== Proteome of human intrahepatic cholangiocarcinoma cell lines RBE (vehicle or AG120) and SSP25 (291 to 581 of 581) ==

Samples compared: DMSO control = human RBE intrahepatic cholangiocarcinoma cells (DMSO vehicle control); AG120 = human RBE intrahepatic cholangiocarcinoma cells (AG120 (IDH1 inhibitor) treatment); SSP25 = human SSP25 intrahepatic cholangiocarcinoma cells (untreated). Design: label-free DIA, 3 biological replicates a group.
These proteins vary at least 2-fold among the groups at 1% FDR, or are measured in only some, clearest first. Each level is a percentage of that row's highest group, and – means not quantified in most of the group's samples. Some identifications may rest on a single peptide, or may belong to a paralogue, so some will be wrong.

gene	name	DMSO control	AG120	SSP25
RALA	Ras-related protein Ral-A	46	37	100
PCK2	Phosphoenolpyruvate carboxykinase [GTP], mitochondrial	100	85	48
PDIA5	Protein disulfide-isomerase A5	40	41	100
PDLIM1	PDZ and LIM domain protein 1	52	50	100
ARL6IP6	ADP-ribosylation factor-like protein 6-interacting protein 6	85	100	32
TSR2	Pre-rRNA-processing protein TSR2 homolog	27	–	100
LIG1	DNA ligase 1	100	73	45
SH3BP4	SH3 domain-binding protein 4	57	43	100
OAS3	2'-5'-oligoadenylate synthase 3	33	56	100
FKBP14	Peptidyl-prolyl cis-trans isomerase FKBP14	37	41	100
SFXN5	Sideroflexin-5	84	100	34
THEM6	Protein THEM6	100	75	35
GTF2H2/GTF2H2C	General transcription factor IIH subunit 2	100	33	39
SEC61A1	Protein transport protein Sec61 subunit alpha isoform 1	39	48	100
GEMIN5	Gem-associated protein 5	100	97	48
SEC61G	Protein transport protein Sec61 subunit gamma	100	25	56
SEC24D	Protein transport protein Sec24D	31	36	100
PAQR5	Membrane progestin receptor gamma	100	65	31
MELK	Maternal embryonic leucine zipper kinase	39	36	100
RNF149	E3 ubiquitin-protein ligase RNF149	100	87	32
ACY1	Aminoacylase-1	100	88	43
PAFAH1B1	Platelet-activating factor acetylhydrolase IB subunit beta	45	45	100
TJP2	Tight junction protein 2	88	100	46
FLNC	Filamin-C	41	51	100
TAB2	TGF-beta-activated kinase 1 and MAP3K7-binding protein 2	43	52	100
NRM	Nurim	100	81	28
ADD2	Beta-adducin	95	100	44
USO1	General vesicular transport factor p115	45	51	100
PCMT1	Protein-L-isoaspartate(D-aspartate) O-methyltransferase	50	49	100
PDIA3	Protein disulfide-isomerase A3	42	34	100
UNC119	Protein unc-119 homolog A	100	78	32
PPDPF	Pancreatic progenitor cell differentiation and proliferation factor	100	98	41
ARAF	Serine/threonine-protein kinase A-Raf	57	100	42
TOM1	Target of Myb1 membrane trafficking protein	40	43	100
PRKCA	Protein kinase C alpha type	95	100	49
SMYD3	Histone-lysine N-methyltransferase SMYD3	100	89	33
TBC1D23	TBC1 domain family member 23	38	33	100
TRIM59	Tripartite motif-containing protein 59	100	63	34
TMEM33	Transmembrane protein 33	100	74	44
BCL9	B-cell CLL/lymphoma 9 protein	100	83	38
TOR2A	Torsin-2A	100	66	43
PKP2	Plakophilin-2	100	95	39
RAB13	Ras-related protein Rab-13	55	50	100
ME1	NADP-dependent malic enzyme	52	46	100
MAGED2	Melanoma-associated antigen D2	48	39	100
PARP10	Protein mono-ADP-ribosyltransferase PARP10	34	48	100
SCARB1	Scavenger receptor class B member 1	100	89	39
FTL	Ferritin light chain	43	51	100
PLCH1	1-phosphatidylinositol 4,5-bisphosphate phosphodiesterase eta-1	42	36	100
NDUFAF2	NADH dehydrogenase [ubiquinone] 1 alpha subcomplex assembly factor 2	100	92	37
VPS35L	VPS35 endosomal protein-sorting factor-like	88	100	43
COX7C	Cytochrome c oxidase subunit 7C, mitochondrial	100	61	40
ALG9	Alpha-1,2-mannosyltransferase ALG9	35	39	100
DSG2	Desmoglein-2	94	100	46
STEAP3	Metalloreductase STEAP3	96	100	44
EPB41L1	Band 4.1-like protein 1	100	82	47
ATP2C1	Calcium-transporting ATPase type 2C member 1	48	47	100
PGRMC1	Membrane-associated progesterone receptor component 1	50	56	100
ARMCX3	Armadillo repeat-containing X-linked protein 3	44	59	100
ALDH3B1	Aldehyde dehydrogenase family 3 member B1	100	85	45
VIM	Vimentin	50	52	100
CDC42EP3	Cdc42 effector protein 3	41	34	100
MT-ATP8	ATP synthase F(0) complex subunit 8	100	32	–
RBBP7	Histone-binding protein RBBP7	48	52	100
GNG12	Guanine nucleotide-binding protein G(I)/G(S)/G(O) subunit gamma-12	49	41	100
PARP12	Protein mono-ADP-ribosyltransferase PARP12	39	48	100
SOCS6	Suppressor of cytokine signaling 6	100	81	36
RPS13	Small ribosomal subunit protein uS15	62	34	100
UPP1	Uridine phosphorylase 1	48	51	100
BIN1	Myc box-dependent-interacting protein 1	57	44	100
GGH	Gamma-glutamyl hydrolase	47	62	100
FAR1	Fatty acyl-CoA reductase 1	100	87	47
MYO19	Unconventional myosin-XIX	72	100	38
TRUB1	Pseudouridylate synthase TRUB1	100	75	42
COL5A1	Collagen alpha-1(V) chain	33	40	100
LRRC8D	Volume-regulated anion channel subunit LRRC8D	42	32	100
PSMD10	26S proteasome non-ATPase regulatory subunit 10	46	54	100
DHRS3	Short-chain dehydrogenase/reductase 3	100	83	36
IRS1	Insulin receptor substrate 1	92	100	46
EARS2	Nondiscriminating glutamyl-tRNA synthetase EARS2, mitochondrial	100	95	37
RBMS1	RNA-binding motif, single-stranded-interacting protein 1	48	52	100
PRPSAP1	Phosphoribosyl pyrophosphate synthase-associated protein 1	44	49	100
FERMT2	Fermitin family homolog 2	41	51	100
GLT8D1	Glycosyltransferase 8 domain-containing protein 1	48	40	100
GLMP	Glycosylated lysosomal membrane protein	45	48	100
ECI1	Enoyl-CoA delta isomerase 1, mitochondrial	100	82	44
SIK3	Serine/threonine-protein kinase SIK3	33	35	100
MYLK	Myosin light chain kinase, smooth muscle	43	51	100
RABGGTB	Geranylgeranyl transferase type-2 subunit beta	40	51	100
SMAD4	Mothers against decapentaplegic homolog 4	100	69	44
GBP1	Guanylate-binding protein 1	30	37	100
BSDC1	BSD domain-containing protein 1	37	57	100
ATP5PB	ATP synthase peripheral stalk subunit b, mitochondrial	100	90	49
TPP1	Tripeptidyl-peptidase 1	48	61	100
POLR1G	DNA-directed RNA polymerase I subunit RPA34	100	91	35
ACTR6	Actin-related protein 6	100	74	36
NUDT2	Bis(5'-nucleosyl)-tetraphosphatase [asymmetrical]	47	51	100
NOL8	Nucleolar protein 8	100	64	38
NAA25	N-alpha-acetyltransferase 25, NatB auxiliary subunit	100	81	49
NAMPT	Nicotinamide phosphoribosyltransferase	50	54	100
SIDT2	SID1 transmembrane family member 2	100	31	85
ABCB7	Iron-sulfur clusters transporter ABCB7, mitochondrial	60	41	100
MIA2	Melanoma inhibitory activity protein 2	100	39	33
NRP2	Neuropilin-2	100	84	45
MAP3K1	Mitogen-activated protein kinase kinase kinase 1	100	85	35
SSH1	Protein phosphatase Slingshot homolog 1	36	44	100
DOCK10	Dedicator of cytokinesis protein 10	41	64	100
CBR3	Carbonyl reductase [NADPH] 3	47	56	100
LANCL1	Glutathione S-transferase LANCL1	76	100	46
BAIAP2L1	BAR/IMD domain-containing adapter protein 2-like 1	97	100	44
HDDC3	Guanosine-3',5'-bis(diphosphate) 3'-pyrophosphohydrolase MESH1	100	64	38
MYEF2	Myelin expression factor 2	86	100	45
BTF3L4	Transcription factor BTF3 homolog 4	47	67	100
UPF3B	Regulator of nonsense transcripts 3B	39	53	100
TPST2	Protein-tyrosine sulfotransferase 2	32	37	100
DAB2	Disabled homolog 2	42	47	100
RIOK3	Serine/threonine-protein kinase RIO3	42	51	100
PDLIM4	PDZ and LIM domain protein 4	38	62	100
ASF1A	Histone chaperone ASF1A	44	37	100
SFN	14-3-3 protein sigma	42	54	100
ANXA6	Annexin A6	34	38	100
SMUG1	Single-strand selective monofunctional uracil DNA glycosylase	100	76	41
HDAC7	Histone deacetylase 7	40	45	100
TBCC	Tubulin-specific chaperone C	100	94	37
PPP2R1B	Serine/threonine-protein phosphatase 2A 65 kDa regulatory subunit A beta isoform	45	46	100
TTC1	Tetratricopeptide repeat protein 1	100	82	46
NMI	N-myc-interactor	44	45	100
PRKACB	cAMP-dependent protein kinase catalytic subunit beta	46	47	100
ABI2	Abl interactor 2	100	89	46
CCNDBP1	Cyclin-D1-binding protein 1	100	38	99
EIF4EBP2	Eukaryotic translation initiation factor 4E-binding protein 2	100	72	36
GOPC	Golgi-associated PDZ and coiled-coil motif-containing protein	49	46	100
RSPRY1	RING finger and SPRY domain-containing protein 1	88	100	34
KYAT3	Kynurenine--oxoglutarate transaminase 3	47	52	100
H2AZ1/H2AZ2	Histone H2A.Z	47	90	100
ABCB10	ATP-binding cassette sub-family B member 10, mitochondrial	98	100	44
SMARCA2	SWI/SNF-related matrix-associated actin-dependent regulator of chromatin subfamily A member 2	48	55	100
CYP51A1	Lanosterol 14-alpha demethylase	100	89	38
ABHD11	sn-1-specific diacylglycerol lipase ABHD11	100	92	46
SYN1	Synapsin-1	42	100	89
USE1	Vesicle transport protein USE1	46	–	100
MRC2	C-type mannose receptor 2	45	51	100
CD99	CD99 antigen	42	42	100
FERMT1	Fermitin family homolog 1	100	100	43
GLRX5	Glutaredoxin-related protein 5, mitochondrial	100	93	48
SIVA1	Apoptosis regulatory protein Siva	100	52	43
NARS2	Asparaginyl-tRNA synthetase	100	80	38
RPL22	Large ribosomal subunit protein eL22	100	49	99
MARCHF5	E3 ubiquitin-protein ligase MARCHF5	44	62	100
PKIG	cAMP-dependent protein kinase inhibitor gamma	39	45	100
EXOSC3	Exosome complex component RRP40	100	72	45
SAR1A	Small COPII coat GTPase SAR1A	49	54	100
USP11	Ubiquitin carboxyl-terminal hydrolase 11	36	–	100
MAN1A2	Mannosyl-oligosaccharide 1,2-alpha-mannosidase IB	100	81	42
GRHPR	Glyoxylate reductase/hydroxypyruvate reductase	47	45	100
COA4	Cytochrome c oxidase assembly factor 4 homolog, mitochondrial	100	91	50
DOHH	Deoxyhypusine hydroxylase	41	71	100
EEF1A1P5	Putative elongation factor 1-alpha-like 3	38	42	100
SMAP	Small acidic protein	91	100	39
IFI35	Interferon-induced 35 kDa protein	48	54	100
ATP5MG	ATP synthase F(0) complex subunit g, mitochondrial	100	89	47
TUBB3	Tubulin beta-3 chain	100	91	50
VPS26C	Vacuolar protein sorting-associated protein 26C	100	98	42
VAMP8	Vesicle-associated membrane protein 8	100	94	47
CDC42SE1	CDC42 small effector protein 1	41	48	100
SNX8	Sorting nexin-8	49	35	100
GKAP1	G kinase-anchoring protein 1	100	84	39
ITGA5	Integrin alpha-5	43	64	100
SNX7	Sorting nexin-7	41	40	100
H0YIV9	Glutamyl-tRNA(Gln) amidotransferase subunit C, mitochondrial	100	87	45
MYO5B	Unconventional myosin-Vb	38	71	100
PDZD8	PDZ domain-containing protein 8	89	100	43
ATP6V1E1	V-type proton ATPase subunit E 1	45	52	100
SRCAP	Helicase SRCAP	100	88	43
ERGIC2	Endoplasmic reticulum-Golgi intermediate compartment protein 2	100	78	48
CHAMP1	Chromosome alignment-maintaining phosphoprotein 1	100	45	39
NEU1	Sialidase-1	58	41	100
SCFD1	Sec1 family domain-containing protein 1	52	48	100
DYSF	Dysferlin	98	100	44
DMAC1	Distal membrane-arm assembly complex protein 1	100	82	41
MRPS12	Small ribosomal subunit protein uS12m	100	90	41
PHC2	Polyhomeotic-like protein 2	100	72	44
PITPNM1	Membrane-associated phosphatidylinositol transfer protein 1	92	100	41
HMGCL	Hydroxymethylglutaryl-CoA lyase, mitochondrial	46	63	100
DLG1	Disks large homolog 1	49	53	100
HNMT	Histamine N-methyltransferase	95	100	45
MACROH2A2	Core histone macro-H2A.2	99	100	46
TPM2	Beta tropomyosin isoform	100	99	43
ABCD1	ATP-binding cassette sub-family D member 1	45	46	100
NDFIP2	NEDD4 family-interacting protein 2	100	59	36
USP33	Ubiquitin carboxyl-terminal hydrolase 33	49	49	100
NDUFB9	NADH dehydrogenase [ubiquinone] 1 beta subcomplex subunit 9	100	68	47
NME3	Nucleoside diphosphate kinase 3	62	100	48
TAPBP	Tapasin	46	51	100
MYO5A	Unconventional myosin-Va	45	56	100
AKAP12	A-kinase anchor protein 12	49	54	100
VWA8	von Willebrand factor A domain-containing protein 8	92	100	46
MRPL40	Large ribosomal subunit protein mL40	100	44	62
NEDD8	Ubiquitin-like protein NEDD8	44	69	100
COPS7A	COP9 signalosome complex subunit 7a	67	41	100
COX19	Cytochrome c oxidase assembly protein COX19	46	54	100
MAP3K20	Mitogen-activated protein kinase kinase kinase 20	98	100	38
CHMP5	Charged multivesicular body protein 5	44	54	100
CDIP1	Cell death-inducing p53-target protein 1	100	94	44
GALNT7	N-acetylgalactosaminyltransferase 7	48	56	100
XPA	DNA repair protein complementing XP-A cells	100	89	47
DTL	Denticleless protein homolog	100	76	41
TTC4	Tetratricopeptide repeat protein 4	49	53	100
TOMM20	Mitochondrial import receptor subunit TOM20 homolog	100	39	–
GINS2	DNA replication complex GINS protein PSF2	100	95	42
DECR2	Peroxisomal 2,4-dienoyl-CoA reductase [(3E)-enoyl-CoA-producing]	90	100	46
IGF2BP1	Insulin-like growth factor 2 mRNA-binding protein 1	39	60	100
POM121	Nuclear envelope pore membrane protein POM 121	47	62	100
PECR	Peroxisomal trans-2-enoyl-CoA reductase	73	100	47
CYB5R1	NADH-cytochrome b5 reductase 1	48	63	100
ATP5ME	ATP synthase F(0) complex subunit e, mitochondrial	100	68	49
MYL1/MYL3	Myosin light chain 1/3, skeletal muscle isoform	47	48	100
FXR2	RNA-binding protein FXR2	50	62	100
POLR1H	DNA-directed RNA polymerase I subunit RPA12	100	70	47
CARMIL1	F-actin-uncapping protein LRRC16A	74	100	47
MAFF	Transcription factor MafF	41	100	46
ZIC2	Zinc finger protein ZIC 2	100	78	43
EMC6	ER membrane protein complex subunit 6	100	94	48
RAB9A/RAB9B	Ras-related protein Rab-9A	100	85	45
HUS1	Checkpoint protein HUS1	100	43	–
SWAP70	Switch-associated protein 70	49	70	100
NTHL1	Endonuclease III-like protein 1	100	95	49
FCF1	rRNA-processing protein FCF1 homolog	82	100	42
ARFGAP1	ADP-ribosylation factor GTPase-activating protein 1	47	58	100
JUN	Transcription factor Jun	49	71	100
SFXN2	Sideroflexin-2	95	100	46
LPCAT3	Lysophospholipid acyltransferase 5	98	100	42
GSTT2B	Glutathione S-transferase theta-2B	76	100	47
COX15	Heme A synthase COX15	88	100	45
GTSE1	G2 and S phase-expressed protein 1	49	52	100
TFPI	Tissue factor pathway inhibitor	47	52	100
NAA20	N-alpha-acetyltransferase 20	100	91	50
DOCK9	Dedicator of cytokinesis protein 9	89	100	47
ERCC6	Chimeric ERCC6-PGBD3 protein	41	43	100
PTMA	Prothymosin alpha	81	100	45
NDUFV2	NADH dehydrogenase [ubiquinone] flavoprotein 2, mitochondrial	100	94	46
TMEM131	Transmembrane protein 131	100	87	45
NFKB2	Nuclear factor NF-kappa-B p100 subunit	49	88	100
FTSJ1	tRNA (cytidine(32)/guanosine(34)-2'-O)-methyltransferase	47	64	100
MAL2	Protein MAL2	46	100	–
ZFTRAF1	Zinc finger TRAF-type-containing protein 1	48	43	100
POLR2H	DNA-directed RNA polymerases I, II, and III subunit RPABC3	49	65	100
SYDE1	Rho GTPase-activating protein SYDE1	50	63	100
MRPL18	Large ribosomal subunit protein uL18m	71	47	100
NTPCR	Cancer-related nucleoside-triphosphatase	100	73	49
SLC22A11	Solute carrier family 22 member 11	100	–	45
SFXN4	Sideroflexin-4	100	85	50
COQ9	Ubiquinone biosynthesis protein COQ9, mitochondrial	100	95	50
SPG11	Spatacsin	50	49	100
SEC22A	Vesicle-trafficking protein SEC22a	68	47	100
C5orf22	UPF0489 protein C5orf22	54	46	100
NUP62	Nuclear pore glycoprotein p62	90	100	49
SUMF2	Inactive C-alpha-formylglycine-generating enzyme 2	50	50	100
CASK	Peripheral plasma membrane protein CASK	82	44	100
LPXN	Leupaxin	–	46	100
FIS1	Mitochondrial fission 1 protein	49	100	83
DGKE	Diacylglycerol kinase epsilon	47	–	100
RBPMS	RNA-binding protein with multiple splicing	100	71	47
MAP1LC3B2/MAP1LC3B	Microtubule-associated protein 1 light chain 3 beta 2	100	99	50
IFT25	Intraflagellar transport protein 25 homolog	49	64	100
HSPG2	Basement membrane-specific heparan sulfate proteoglycan core protein	48	66	100
TMEM205	Transmembrane protein 205	82	100	46
HERC2	E3 ubiquitin-protein ligase HERC2	100	82	45
METTL26	Methyltransferase-like 26	90	100	48
ITFG1	T-cell immunomodulatory protein	49	53	100
LIMCH1	LIM and calponin homology domains-containing protein 1	69	47	100
MTHFS	5-formyltetrahydrofolate cyclo-ligase	81	100	50
FOXK2	Forkhead box protein K2	69	48	100
EXOC2	Exocyst complex component 2	100	46	58
PM20D2	Xaa-Arg dipeptidase	83	100	49
COPZ1	Coatomer subunit zeta-1	57	50	100
RPRD1A	Regulation of nuclear pre-mRNA domain-containing protein 1A	100	81	47
PEX11B	Peroxisomal membrane protein 11B	100	91	50
IQGAP2	Ras GTPase-activating-like protein IQGAP2	100	92	48
PEX19	Peroxisomal biogenesis factor 19	49	67	100
GEMIN7	Gem-associated protein 7	100	64	49
RIPK4	Receptor-interacting serine/threonine-protein kinase 4	100	80	47
DNAJC1	DnaJ homolog subfamily C member 1	49	58	100
CIC	Protein capicua homolog	100	79	48
CES1	Liver carboxylesterase 1	48	–	100
TIMM8B	Mitochondrial import inner membrane translocase subunit Tim8 B	96	100	49
AJUBA	LIM domain-containing protein ajuba	100	98	49
WWC1	Protein KIBRA	–	100	49
MTSS2	Protein MTSS 2	100	73	49
RAPGEF6	Rap guanine nucleotide exchange factor 6	100	99	50
EIF5A	Eukaryotic translation initiation factor 5A-1	51	49	100